Title: Protein levels in human RPE1 cells under G1 arrest of different lengths and with or without size constraint (1 to 206 of 826)

Human RPE1 epithelial cells were arrested in G1 with the CDK4/6 inhibitor palbociclib, either for two days or for six days. Six-day arrests were run three ways: cells kept sparse so that they grow very large, cells co-treated with the mTOR inhibitor Torin1 to limit growth, and cells plated at confluence so that contact inhibition limits their size. Excessive cell size during arrest has been linked to senescence.

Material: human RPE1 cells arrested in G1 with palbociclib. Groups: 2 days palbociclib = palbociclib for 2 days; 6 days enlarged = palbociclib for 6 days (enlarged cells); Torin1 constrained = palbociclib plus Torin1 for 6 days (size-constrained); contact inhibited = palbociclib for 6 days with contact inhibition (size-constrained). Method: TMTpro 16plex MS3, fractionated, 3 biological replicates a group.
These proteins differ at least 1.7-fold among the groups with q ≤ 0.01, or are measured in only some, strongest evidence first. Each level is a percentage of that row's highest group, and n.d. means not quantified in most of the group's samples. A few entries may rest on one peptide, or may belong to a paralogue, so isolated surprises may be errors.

RRM2 [P31350]: 2 days palbociclib = 100, 6 days enlarged = 60, Torin1 constrained = 2, contact inhibited = 5; TOP2A [P11388]: 2 days palbociclib = 100, 6 days enlarged = 64, Torin1 constrained = 4, contact inhibited = 8; MKI67 [P46013]: 2 days palbociclib = 100, 6 days enlarged = 83, Torin1 constrained = 6, contact inhibited = 7; CDK1 [P06493]: 2 days palbociclib = 100, 6 days enlarged = 87, Torin1 constrained = 6, contact inhibited = 10; CEP55 [Q53EZ4]: 2 days palbociclib = 76, 6 days enlarged = 100, Torin1 constrained = 5, contact inhibited = 9; PTGIS [Q16647]: 2 days palbociclib = 11, 6 days enlarged = 18, Torin1 constrained = 33, contact inhibited = 100; TACC3 [Q9Y6A5]: 2 days palbociclib = 100, 6 days enlarged = 52, Torin1 constrained = 3, contact inhibited = 6; GAA [P10253]: 2 days palbociclib = 15, 6 days enlarged = 29, Torin1 constrained = 45, contact inhibited = 100; GPNMB [Q14956]: 2 days palbociclib = 17, 6 days enlarged = 29, Torin1 constrained = 89, contact inhibited = 100; NCAPG [Q9BPX3]: 2 days palbociclib = 100, 6 days enlarged = 55, Torin1 constrained = 11, contact inhibited = 10; PDLIM3 [Q53GG5]: 2 days palbociclib = 10, 6 days enlarged = 16, Torin1 constrained = 61, contact inhibited = 100; MCM5 [P33992]: 2 days palbociclib = 100, 6 days enlarged = 56, Torin1 constrained = 22, contact inhibited = 15.
CRYAB [P02511]: 2 days palbociclib = 20, 6 days enlarged = 40, Torin1 constrained = 15, contact inhibited = 100; SEMA7A [O75326]: 2 days palbociclib = 100, 6 days enlarged = 64, Torin1 constrained = 20, contact inhibited = 21; LXN [Q9BS40]: 2 days palbociclib = 19, 6 days enlarged = 39, Torin1 constrained = 100, contact inhibited = 80; RBP1 [P09455]: 2 days palbociclib = 21, 6 days enlarged = 30, Torin1 constrained = 28, contact inhibited = 100; MCM3 [P25205]: 2 days palbociclib = 100, 6 days enlarged = 63, Torin1 constrained = 27, contact inhibited = 21; MCM4 [P33991]: 2 days palbociclib = 100, 6 days enlarged = 56, Torin1 constrained = 23, contact inhibited = 16; MCM6 [Q14566]: 2 days palbociclib = 100, 6 days enlarged = 60, Torin1 constrained = 22, contact inhibited = 15; FAP [Q12884]: 2 days palbociclib = 22, 6 days enlarged = 43, Torin1 constrained = 40, contact inhibited = 100; MCM2 [P49736]: 2 days palbociclib = 100, 6 days enlarged = 57, Torin1 constrained = 24, contact inhibited = 21; CTSF [Q9UBX1]: 2 days palbociclib = 14, 6 days enlarged = 31, Torin1 constrained = 44, contact inhibited = 100; PPL [O60437]: 2 days palbociclib = 14, 6 days enlarged = 17, Torin1 constrained = 48, contact inhibited = 100; GSN [P06396]: 2 days palbociclib = 24, 6 days enlarged = 50, Torin1 constrained = 33, contact inhibited = 100.
CRIP2 [P52943]: 2 days palbociclib = 16, 6 days enlarged = 25, Torin1 constrained = 36, contact inhibited = 100; CPQ [Q9Y646]: 2 days palbociclib = 18, 6 days enlarged = 29, Torin1 constrained = 47, contact inhibited = 100; MME [P08473]: 2 days palbociclib = 50, 6 days enlarged = 42, Torin1 constrained = 100, contact inhibited = 20; CPA4 [Q9UI42]: 2 days palbociclib = 96, 6 days enlarged = 100, Torin1 constrained = 20, contact inhibited = 54; ITGA11 [Q9UKX5]: 2 days palbociclib = 22, 6 days enlarged = 24, Torin1 constrained = 19, contact inhibited = 100; CTSD [P07339]: 2 days palbociclib = 20, 6 days enlarged = 31, Torin1 constrained = 40, contact inhibited = 100; ITGA2 [P17301]: 2 days palbociclib = 25, 6 days enlarged = 54, Torin1 constrained = 100, contact inhibited = 50; TAGLN [Q01995]: 2 days palbociclib = 25, 6 days enlarged = 52, Torin1 constrained = 77, contact inhibited = 100; SULF1 [Q8IWU6]: 2 days palbociclib = 18, 6 days enlarged = 38, Torin1 constrained = 45, contact inhibited = 100; HMGCS1 [Q01581]: 2 days palbociclib = 100, 6 days enlarged = 80, Torin1 constrained = 24, contact inhibited = 63; ARHGDIB [P52566]: 2 days palbociclib = 36, 6 days enlarged = 100, Torin1 constrained = 19, contact inhibited = 28; CDCP1 [Q9H5V8]: 2 days palbociclib = 58, 6 days enlarged = 100, Torin1 constrained = 50, contact inhibited = 11.
GJA1 [P17302]: 2 days palbociclib = 24, 6 days enlarged = 29, Torin1 constrained = 36, contact inhibited = 100; ANLN [Q9NQW6]: 2 days palbociclib = 100, 6 days enlarged = 88, Torin1 constrained = 18, contact inhibited = 19; P4HA1 [P13674]: 2 days palbociclib = 25, 6 days enlarged = 50, Torin1 constrained = 33, contact inhibited = 100; H1-10 [Q92522]: 2 days palbociclib = 32, 6 days enlarged = 24, Torin1 constrained = 100, contact inhibited = 54; SERPINB2 [P05120]: 2 days palbociclib = 55, 6 days enlarged = 78, Torin1 constrained = 23, contact inhibited = 100; DAB2 [P98082]: 2 days palbociclib = 71, 6 days enlarged = 100, Torin1 constrained = 28, contact inhibited = 39; RRM1 [P23921]: 2 days palbociclib = 100, 6 days enlarged = 77, Torin1 constrained = 30, contact inhibited = 27; LMOD1 [P29536]: 2 days palbociclib = 29, 6 days enlarged = 89, Torin1 constrained = 81, contact inhibited = 100; UBE2C [O00762]: 2 days palbociclib = 100, 6 days enlarged = 59, Torin1 constrained = 13, contact inhibited = 13; DSP [P15924]: 2 days palbociclib = 29, 6 days enlarged = 36, Torin1 constrained = 33, contact inhibited = 100; SMC4 [Q9NTJ3]: 2 days palbociclib = 100, 6 days enlarged = 58, Torin1 constrained = 31, contact inhibited = 25; SMC2 [O95347]: 2 days palbociclib = 100, 6 days enlarged = 64, Torin1 constrained = 35, contact inhibited = 27.
PBXIP1 [Q96AQ6]: 2 days palbociclib = 27, 6 days enlarged = 41, Torin1 constrained = 35, contact inhibited = 100; CTSZ [Q9UBR2]: 2 days palbociclib = 24, 6 days enlarged = 35, Torin1 constrained = 42, contact inhibited = 100; EDIL3 [O43854]: 2 days palbociclib = 26, 6 days enlarged = 44, Torin1 constrained = 100, contact inhibited = 55; PLD3 [Q8IV08]: 2 days palbociclib = 25, 6 days enlarged = 39, Torin1 constrained = 40, contact inhibited = 100; ACTBL2 [Q562R1]: 2 days palbociclib = 23, 6 days enlarged = 100, Torin1 constrained = 21, contact inhibited = 45; GLB1 [P16278]: 2 days palbociclib = 27, 6 days enlarged = 46, Torin1 constrained = 49, contact inhibited = 100; ITGBL1 [O95965]: 2 days palbociclib = 20, 6 days enlarged = 34, Torin1 constrained = 31, contact inhibited = 100; PRCP [P42785]: 2 days palbociclib = 30, 6 days enlarged = 42, Torin1 constrained = 54, contact inhibited = 100; SELENOW [P63302]: 2 days palbociclib = 15, 6 days enlarged = 49, Torin1 constrained = 43, contact inhibited = 100; CTSA [P10619]: 2 days palbociclib = 23, 6 days enlarged = 36, Torin1 constrained = 40, contact inhibited = 100; ACAT2 [Q9BWD1]: 2 days palbociclib = 100, 6 days enlarged = 93, Torin1 constrained = 32, contact inhibited = 54; DHCR24 [Q15392]: 2 days palbociclib = 100, 6 days enlarged = 89, Torin1 constrained = 25, contact inhibited = 54.
DPP7 [Q9UHL4]: 2 days palbociclib = 24, 6 days enlarged = 42, Torin1 constrained = 44, contact inhibited = 100; NCAPD2 [Q15021]: 2 days palbociclib = 100, 6 days enlarged = 58, Torin1 constrained = 18, contact inhibited = 20; PCNA [P12004]: 2 days palbociclib = 100, 6 days enlarged = 62, Torin1 constrained = 30, contact inhibited = 32; CKAP2 [Q8WWK9]: 2 days palbociclib = 100, 6 days enlarged = 56, Torin1 constrained = 20, contact inhibited = 16; CTSB [P07858]: 2 days palbociclib = 32, 6 days enlarged = 55, Torin1 constrained = 62, contact inhibited = 100; FUCA1 [P04066]: 2 days palbociclib = 27, 6 days enlarged = 41, Torin1 constrained = 52, contact inhibited = 100; AKR1B10 [O60218]: 2 days palbociclib = 24, 6 days enlarged = 71, Torin1 constrained = 28, contact inhibited = 100; CAVIN2 [O95810]: 2 days palbociclib = 25, 6 days enlarged = 100, Torin1 constrained = 42, contact inhibited = 37; RACGAP1 [Q9H0H5]: 2 days palbociclib = 100, 6 days enlarged = 82, Torin1 constrained = 17, contact inhibited = 15; TRIP13 [Q15645]: 2 days palbociclib = 100, 6 days enlarged = 83, Torin1 constrained = 40, contact inhibited = 27; LTBP3 [Q9NS15]: 2 days palbociclib = 28, 6 days enlarged = 37, Torin1 constrained = 60, contact inhibited = 100; SIAE [Q9HAT2]: 2 days palbociclib = 31, 6 days enlarged = 72, Torin1 constrained = 100, contact inhibited = 87.
PLBD2 [Q8NHP8]: 2 days palbociclib = 31, 6 days enlarged = 59, Torin1 constrained = 73, contact inhibited = 100; NPC2 [P61916]: 2 days palbociclib = 32, 6 days enlarged = 40, Torin1 constrained = 53, contact inhibited = 100; ANO6 [Q4KMQ2]: 2 days palbociclib = 33, 6 days enlarged = 58, Torin1 constrained = 99, contact inhibited = 100; SORBS2 [O94875]: 2 days palbociclib = 31, 6 days enlarged = 37, Torin1 constrained = 27, contact inhibited = 100; SH2D4A [Q9H788]: 2 days palbociclib = 78, 6 days enlarged = 100, Torin1 constrained = 34, contact inhibited = 39; FKBP9 [O95302]: 2 days palbociclib = 35, 6 days enlarged = 53, Torin1 constrained = 48, contact inhibited = 100; TXNDC5 [Q8NBS9]: 2 days palbociclib = 35, 6 days enlarged = 41, Torin1 constrained = 47, contact inhibited = 100; PRPS1 [P60891]: 2 days palbociclib = 58, 6 days enlarged = 100, Torin1 constrained = 28, contact inhibited = 43; H1-4 [P10412]: 2 days palbociclib = 59, 6 days enlarged = 28, Torin1 constrained = 100, contact inhibited = 90; AKR1B1 [P15121]: 2 days palbociclib = 49, 6 days enlarged = 100, Torin1 constrained = 35, contact inhibited = 58; SPARC [P09486]: 2 days palbociclib = 29, 6 days enlarged = 42, Torin1 constrained = 39, contact inhibited = 100; ANK3 [Q12955]: 2 days palbociclib = 35, 6 days enlarged = 28, Torin1 constrained = 43, contact inhibited = 100.
PLAU [P00749]: 2 days palbociclib = 73, 6 days enlarged = 100, Torin1 constrained = 33, contact inhibited = 24; PDIA5 [Q14554]: 2 days palbociclib = 32, 6 days enlarged = 54, Torin1 constrained = 63, contact inhibited = 100; SDC1 [P18827]: 2 days palbociclib = 100, 6 days enlarged = 74, Torin1 constrained = 61, contact inhibited = 23; PDLIM5 [Q96HC4]: 2 days palbociclib = 35, 6 days enlarged = 52, Torin1 constrained = 100, contact inhibited = 73; MCM7 [P33993]: 2 days palbociclib = 100, 6 days enlarged = 70, Torin1 constrained = 35, contact inhibited = 35; NES [P48681]: 2 days palbociclib = 58, 6 days enlarged = 100, Torin1 constrained = 31, contact inhibited = 49; H1-5 [P16401]: 2 days palbociclib = 52, 6 days enlarged = 29, Torin1 constrained = 100, contact inhibited = 75; CFH [P08603]: 2 days palbociclib = 35, 6 days enlarged = 41, Torin1 constrained = 39, contact inhibited = 100; FASN [P49327]: 2 days palbociclib = 100, 6 days enlarged = 91, Torin1 constrained = 37, contact inhibited = 53; KNTC1 [P50748]: 2 days palbociclib = 100, 6 days enlarged = 73, Torin1 constrained = 34, contact inhibited = 25; ARSA [P15289]: 2 days palbociclib = 30, 6 days enlarged = 47, Torin1 constrained = 52, contact inhibited = 100; TK1 [P04183]: 2 days palbociclib = 100, 6 days enlarged = 86, Torin1 constrained = 24, contact inhibited = 34.
POFUT2 [Q9Y2G5]: 2 days palbociclib = 34, 6 days enlarged = 68, Torin1 constrained = 56, contact inhibited = 100; COL12A1 [Q99715]: 2 days palbociclib = 36, 6 days enlarged = 38, Torin1 constrained = 38, contact inhibited = 100; COL1A1 [P02452]: 2 days palbociclib = 15, 6 days enlarged = 17, Torin1 constrained = 28, contact inhibited = 100; IDS [P22304]: 2 days palbociclib = 30, 6 days enlarged = 37, Torin1 constrained = 94, contact inhibited = 100; NDRG1 [Q92597]: 2 days palbociclib = 32, 6 days enlarged = 56, Torin1 constrained = 54, contact inhibited = 100; VCAN [P13611]: 2 days palbociclib = 35, 6 days enlarged = 45, Torin1 constrained = 75, contact inhibited = 100; CACNA2D1 [P54289]: 2 days palbociclib = 35, 6 days enlarged = 57, Torin1 constrained = 100, contact inhibited = 89; ASAH1 [Q13510]: 2 days palbociclib = 36, 6 days enlarged = 66, Torin1 constrained = 81, contact inhibited = 100; SUN2 [Q9UH99]: 2 days palbociclib = 53, 6 days enlarged = 36, Torin1 constrained = 100, contact inhibited = 94; LGALS3 [P17931]: 2 days palbociclib = 37, 6 days enlarged = 45, Torin1 constrained = 42, contact inhibited = 100; CLIC4 [Q9Y696]: 2 days palbociclib = 50, 6 days enlarged = 100, Torin1 constrained = 38, contact inhibited = 60; PLCB4 [Q15147]: 2 days palbociclib = 74, 6 days enlarged = 100, Torin1 constrained = 34, contact inhibited = 68.
SH3BGRL [O75368]: 2 days palbociclib = 33, 6 days enlarged = 58, Torin1 constrained = 78, contact inhibited = 100; KPNA2 [P52292]: 2 days palbociclib = 100, 6 days enlarged = 82, Torin1 constrained = 35, contact inhibited = 48; TPP1 [O14773]: 2 days palbociclib = 36, 6 days enlarged = 49, Torin1 constrained = 79, contact inhibited = 100; GBP2 [P32456]: 2 days palbociclib = 28, 6 days enlarged = 62, Torin1 constrained = 19, contact inhibited = 100; TOMM34 [Q15785]: 2 days palbociclib = 100, 6 days enlarged = 84, Torin1 constrained = 52, contact inhibited = 36; NCAPH [Q15003]: 2 days palbociclib = 100, 6 days enlarged = 58, Torin1 constrained = 33, contact inhibited = 33; DIAPH3 [Q9NSV4]: 2 days palbociclib = 100, 6 days enlarged = 85, Torin1 constrained = 38, contact inhibited = 47; PAPSS2 [O95340]: 2 days palbociclib = 70, 6 days enlarged = 100, Torin1 constrained = 41, contact inhibited = 40; PLOD2 [O00469]: 2 days palbociclib = 48, 6 days enlarged = 100, Torin1 constrained = 39, contact inhibited = 83; COL5A2 [P05997]: 2 days palbociclib = 32, 6 days enlarged = 50, Torin1 constrained = 30, contact inhibited = 100; SCD5 [Q86SK9]: 2 days palbociclib = 70, 6 days enlarged = 100, Torin1 constrained = 33, contact inhibited = 48; GPX4 [P36969]: 2 days palbociclib = 39, 6 days enlarged = 63, Torin1 constrained = 58, contact inhibited = 100.
PLPP3 [O14495]: 2 days palbociclib = 100, 6 days enlarged = 39, Torin1 constrained = 37, contact inhibited = 100; HMGA2 [P52926]: 2 days palbociclib = 34, 6 days enlarged = 51, Torin1 constrained = 100, contact inhibited = 56; ERMP1 [Q7Z2K6]: 2 days palbociclib = 29, 6 days enlarged = 57, Torin1 constrained = 69, contact inhibited = 100; THY1 [P04216]: 2 days palbociclib = 69, 6 days enlarged = 100, Torin1 constrained = 38, contact inhibited = 76; PPIC [P45877]: 2 days palbociclib = 37, 6 days enlarged = 59, Torin1 constrained = 34, contact inhibited = 100; P4HB [P07237]: 2 days palbociclib = 44, 6 days enlarged = 61, Torin1 constrained = 40, contact inhibited = 100; DPP4 [P27487]: 2 days palbociclib = 28, 6 days enlarged = 100, Torin1 constrained = 23, contact inhibited = 52; ASNS [P08243]: 2 days palbociclib = 65, 6 days enlarged = 36, Torin1 constrained = 51, contact inhibited = 100; HMOX1 [P09601]: 2 days palbociclib = 100, 6 days enlarged = 69, Torin1 constrained = 29, contact inhibited = 51; MYPN [Q86TC9]: 2 days palbociclib = 88, 6 days enlarged = 100, Torin1 constrained = 37, contact inhibited = 30; THBS1 [P07996]: 2 days palbociclib = 50, 6 days enlarged = 60, Torin1 constrained = 38, contact inhibited = 100; LGMN [Q99538]: 2 days palbociclib = 28, 6 days enlarged = 84, Torin1 constrained = 41, contact inhibited = 100.
PLOD1 [Q02809]: 2 days palbociclib = 41, 6 days enlarged = 65, Torin1 constrained = 44, contact inhibited = 100; ADI1 [Q9BV57]: 2 days palbociclib = 100, 6 days enlarged = 82, Torin1 constrained = 36, contact inhibited = 68; SERPINH1 [P50454]: 2 days palbociclib = 39, 6 days enlarged = 45, Torin1 constrained = 44, contact inhibited = 100; MT1E [P04732]: 2 days palbociclib = 96, 6 days enlarged = 50, Torin1 constrained = 100, contact inhibited = 31; MAD2L1 [Q13257]: 2 days palbociclib = 100, 6 days enlarged = 85, Torin1 constrained = 34, contact inhibited = 36; FHL1 [Q13642]: 2 days palbociclib = 45, 6 days enlarged = 45, Torin1 constrained = 29, contact inhibited = 100; SMC3 [Q9UQE7]: 2 days palbociclib = 63, 6 days enlarged = 40, Torin1 constrained = 100, contact inhibited = 68; LPCAT2 [Q7L5N7]: 2 days palbociclib = 37, 6 days enlarged = 42, Torin1 constrained = 77, contact inhibited = 100; GUSB [P08236]: 2 days palbociclib = 38, 6 days enlarged = 38, Torin1 constrained = 60, contact inhibited = 100; SLC38A10 [Q9HBR0]: 2 days palbociclib = 40, 6 days enlarged = 68, Torin1 constrained = 48, contact inhibited = 100; ATG2B [Q96BY7]: 2 days palbociclib = 19, 6 days enlarged = 89, Torin1 constrained = 29, contact inhibited = 100; SVIL [O95425]: 2 days palbociclib = 42, 6 days enlarged = 43, Torin1 constrained = 92, contact inhibited = 100.
WFS1 [O76024]: 2 days palbociclib = 75, 6 days enlarged = 100, Torin1 constrained = 40, contact inhibited = 55; IDI1 [Q13907]: 2 days palbociclib = 93, 6 days enlarged = 100, Torin1 constrained = 38, contact inhibited = 60; ATP8B1 [O43520]: 2 days palbociclib = 100, 6 days enlarged = 79, Torin1 constrained = 37, contact inhibited = 43; SELENOF [O60613]: 2 days palbociclib = 37, 6 days enlarged = 68, Torin1 constrained = 80, contact inhibited = 100; PNMA2 [Q9UL42]: 2 days palbociclib = 100, 6 days enlarged = 97, Torin1 constrained = 54, contact inhibited = 42; SYNPO [Q8N3V7]: 2 days palbociclib = 38, 6 days enlarged = 58, Torin1 constrained = 37, contact inhibited = 100; OPCML [Q14982]: 2 days palbociclib = 41, 6 days enlarged = 42, Torin1 constrained = 100, contact inhibited = 31; SERPINE2 [P07093]: 2 days palbociclib = 31, 6 days enlarged = 44, Torin1 constrained = 53, contact inhibited = 100; BET1 [O15155]: 2 days palbociclib = 34, 6 days enlarged = 83, Torin1 constrained = 86, contact inhibited = 100; HEXA [P06865]: 2 days palbociclib = 41, 6 days enlarged = 52, Torin1 constrained = 70, contact inhibited = 100; ARSB [P15848]: 2 days palbociclib = 39, 6 days enlarged = 64, Torin1 constrained = 53, contact inhibited = 100; GLTP [Q9NZD2]: 2 days palbociclib = 90, 6 days enlarged = 100, Torin1 constrained = 41, contact inhibited = 46.
CKS2 [P33552]: 2 days palbociclib = 100, 6 days enlarged = 71, Torin1 constrained = 36, contact inhibited = 42; APOL2 [Q9BQE5]: 2 days palbociclib = 65, 6 days enlarged = 100, Torin1 constrained = 40, contact inhibited = 52; MVK [Q03426]: 2 days palbociclib = 77, 6 days enlarged = 100, Torin1 constrained = 40, contact inhibited = 57; P3H2 [Q8IVL5]: 2 days palbociclib = 47, 6 days enlarged = 58, Torin1 constrained = 33, contact inhibited = 100; IRS2 [Q9Y4H2]: 2 days palbociclib = 30, 6 days enlarged = 36, Torin1 constrained = 100, contact inhibited = 61; ATAD3B [Q5T9A4]: 2 days palbociclib = 100, 6 days enlarged = 72, Torin1 constrained = 59, contact inhibited = 40; HDGFL3 [Q9Y3E1]: 2 days palbociclib = 46, 6 days enlarged = 42, Torin1 constrained = 88, contact inhibited = 100; PGM1 [P36871]: 2 days palbociclib = 54, 6 days enlarged = 88, Torin1 constrained = 44, contact inhibited = 100; FN1 [P02751]: 2 days palbociclib = 44, 6 days enlarged = 65, Torin1 constrained = 100, contact inhibited = 91; FADS2 [O95864]: 2 days palbociclib = 100, 6 days enlarged = 67, Torin1 constrained = 40, contact inhibited = 54; NQO1 [P15559]: 2 days palbociclib = 100, 6 days enlarged = 71, Torin1 constrained = 42, contact inhibited = 67; RDH10 [Q8IZV5]: 2 days palbociclib = 39, 6 days enlarged = 100, Torin1 constrained = 54, contact inhibited = 88.
S100A10 [P60903]: 2 days palbociclib = 40, 6 days enlarged = 50, Torin1 constrained = 45, contact inhibited = 100; NBEA [Q8NFP9]: 2 days palbociclib = 35, 6 days enlarged = 46, Torin1 constrained = 100, contact inhibited = 99; H6PD [O95479]: 2 days palbociclib = 43, 6 days enlarged = 63, Torin1 constrained = 70, contact inhibited = 100; VKORC1 [Q9BQB6]: 2 days palbociclib = 35, 6 days enlarged = 45, Torin1 constrained = 39, contact inhibited = 100; CCN2 [P29279]: 2 days palbociclib = 40, 6 days enlarged = 44, Torin1 constrained = 100, contact inhibited = 67; CMTM3 [Q96MX0]: 2 days palbociclib = 33, 6 days enlarged = 38, Torin1 constrained = 83, contact inhibited = 100; AK4 [P27144]: 2 days palbociclib = 43, 6 days enlarged = 100, Torin1 constrained = 68, contact inhibited = 95; DNMT1 [P26358]: 2 days palbociclib = 100, 6 days enlarged = 63, Torin1 constrained = 43, contact inhibited = 51; H2BC1 [Q96A08]: 2 days palbociclib = 64, 6 days enlarged = 39, Torin1 constrained = 100, contact inhibited = 90; SELENOH [Q8IZQ5]: 2 days palbociclib = 38, 6 days enlarged = 44, Torin1 constrained = 100, contact inhibited = 83; ACTA2 [P62736]: 2 days palbociclib = 42, 6 days enlarged = 51, Torin1 constrained = 68, contact inhibited = 100; CALD1 [Q05682]: 2 days palbociclib = 43, 6 days enlarged = 73, Torin1 constrained = 98, contact inhibited = 100.
FKBP7 [Q9Y680]: 2 days palbociclib = 42, 6 days enlarged = 42, Torin1 constrained = 77, contact inhibited = 100; TIMP1 [P01033]: 2 days palbociclib = 31, 6 days enlarged = 35, Torin1 constrained = 27, contact inhibited = 100; H2AC4 [P04908]: 2 days palbociclib = 50, 6 days enlarged = 33, Torin1 constrained = 100, contact inhibited = 75; BNIP3 [Q12983]: 2 days palbociclib = 29, 6 days enlarged = 100, Torin1 constrained = 41, contact inhibited = 24; CCND1 [P24385]: 2 days palbociclib = 100, 6 days enlarged = 97, Torin1 constrained = 46, contact inhibited = 64; GNS [P15586]: 2 days palbociclib = 39, 6 days enlarged = 59, Torin1 constrained = 60, contact inhibited = 100; ISG15 [P05161]: 2 days palbociclib = 78, 6 days enlarged = 100, Torin1 constrained = 42, contact inhibited = 49; MGST3 [O14880]: 2 days palbociclib = 41, 6 days enlarged = 60, Torin1 constrained = 100, contact inhibited = 69; PLA2G4A [P47712]: 2 days palbociclib = 34, 6 days enlarged = 40, Torin1 constrained = 30, contact inhibited = 100; MMP2 [P08253]: 2 days palbociclib = 52, 6 days enlarged = 35, Torin1 constrained = 100, contact inhibited = 90; P3H4 [Q92791]: 2 days palbociclib = 49, 6 days enlarged = 55, Torin1 constrained = 40, contact inhibited = 100; LIG1 [P18858]: 2 days palbociclib = 100, 6 days enlarged = 59, Torin1 constrained = 28, contact inhibited = 24.
DHCR7 [Q9UBM7]: 2 days palbociclib = 79, 6 days enlarged = 100, Torin1 constrained = 41, contact inhibited = 81; UAP1 [Q16222]: 2 days palbociclib = 100, 6 days enlarged = 89, Torin1 constrained = 45, contact inhibited = 49; MAN2A1 [Q16706]: 2 days palbociclib = 86, 6 days enlarged = 100, Torin1 constrained = 45, contact inhibited = 62; LDHA [P00338]: 2 days palbociclib = 66, 6 days enlarged = 83, Torin1 constrained = 44, contact inhibited = 100; DDAH2 [O95865]: 2 days palbociclib = 46, 6 days enlarged = 51, Torin1 constrained = 76, contact inhibited = 100; CTBS [Q01459]: 2 days palbociclib = 40, 6 days enlarged = 48, Torin1 constrained = 76, contact inhibited = 100; H2AX [P16104]: 2 days palbociclib = 64, 6 days enlarged = 42, Torin1 constrained = 100, contact inhibited = 85; WNT5B [Q9H1J7]: 2 days palbociclib = 100, 6 days enlarged = 88, Torin1 constrained = 26, contact inhibited = 48; DDX39A [O00148]: 2 days palbociclib = 100, 6 days enlarged = 44, Torin1 constrained = 40, contact inhibited = 45; SLC44A2 [Q8IWA5]: 2 days palbociclib = 42, 6 days enlarged = 44, Torin1 constrained = 100, contact inhibited = 77; HERC4 [Q5GLZ8]: 2 days palbociclib = 87, 6 days enlarged = 100, Torin1 constrained = 44, contact inhibited = 50; TMED3 [Q9Y3Q3]: 2 days palbociclib = 42, 6 days enlarged = 58, Torin1 constrained = 50, contact inhibited = 100.
ICAM1 [P05362]: 2 days palbociclib = 26, 6 days enlarged = 100, Torin1 constrained = 33, contact inhibited = 74; MT2A [P02795]: 2 days palbociclib = 91, 6 days enlarged = 75, Torin1 constrained = 100, contact inhibited = 44.

Proliferation and DNA replication proteins such as RRM2, TOP2A, MKI67, CDK1 and the MCM2–6 helicase subunits are highest after two days of arrest, remain fairly high in enlarged cells, and are low under both Torin1 and contact inhibition. Lysosomal enzymes such as cathepsins D and F and GAA, matrix-related proteins such as FAP and ITGA11, and prostacyclin synthase (PTGIS) peak in contact-inhibited cells. This likely reflects dense culture as well as small size.